== Metabolite profiles of Plasmodium falciparum 3D7-infected red blood cells after short exposure to tRNA synthetase inhibitors ==

Red blood cells infected with the 3D7 strain of the malaria parasite Plasmodium falciparum were purified and exposed for 2.5 hours to ten times the 50% inhibitory concentration of one of three compounds, or left untreated. Polar metabolites were then extracted and measured by liquid chromatography–mass spectrometry. Halofuginone is a known inhibitor of the parasite's prolyl-tRNA synthetase. MMV1081413 and MMV1091186 are antimalarial screening compounds that the study examines as inhibitors of the parasite's cytoplasmic isoleucyl-tRNA synthetase, the enzyme that charges tRNA with isoleucine for protein synthesis.

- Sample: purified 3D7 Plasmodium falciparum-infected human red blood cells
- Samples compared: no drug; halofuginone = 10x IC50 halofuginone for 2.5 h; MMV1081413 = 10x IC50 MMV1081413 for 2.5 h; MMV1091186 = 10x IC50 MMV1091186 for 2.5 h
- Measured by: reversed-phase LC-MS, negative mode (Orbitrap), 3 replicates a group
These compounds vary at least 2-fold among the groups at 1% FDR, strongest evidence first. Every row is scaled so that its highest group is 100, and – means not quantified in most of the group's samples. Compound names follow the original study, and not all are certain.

Metabolite,no drug,halofuginone,MMV1081413,MMV1091186
Pro-Glu-Glu,100,38,46,95
CMP,47,100,67,34
CDP,35,89,100,61
Asp-Leu-His,100,37,40,80
Pro-Glu-Glu-Lys,100,37,43,84
N-Carbamoylaspartic acid,100,42,60,95
His-Val-Asp-Asp,100,39,51,97
Val-Asp-Pro-Val-Asn-Phe,100,38,38,95
Ser-Asp,100,43,42,80
N-Acetylornithine,100,41,42,95
PRPP,100,34,22,68
Asp-Leu-Ser,100,49,48,93
Pro-Val-Asn-Phe,100,44,52,94
Dihydroorotic acid,100,43,57,83
UDP,48,85,100,80
Val-Asp,100,47,52,93
dAMP,49,100,92,76
dCDP,44,60,100,88
Xanthurenic acid,40,55,100,87
Leu-Asp,100,47,73,100

Many of the varying metabolites are short peptides such as Val-Asp-Pro-Val-Asn-Phe, Pro-Glu-Glu and Pro-Glu-Glu-Lys, which in infected red cells largely come from the parasite's digestion of host hemoglobin. These peptides mostly fall to roughly 40–50% of untreated levels with halofuginone and MMV1081413 but stay near untreated levels with MMV1091186. The early pyrimidine-synthesis intermediates N-carbamoylaspartate and dihydroorotate follow a similar pattern, as does the co-substrate PRPP, although PRPP also falls with MMV1091186. CDP and UDP are higher in all treated cells, and CMP is higher with halofuginone and MMV1081413 but not with MMV1091186.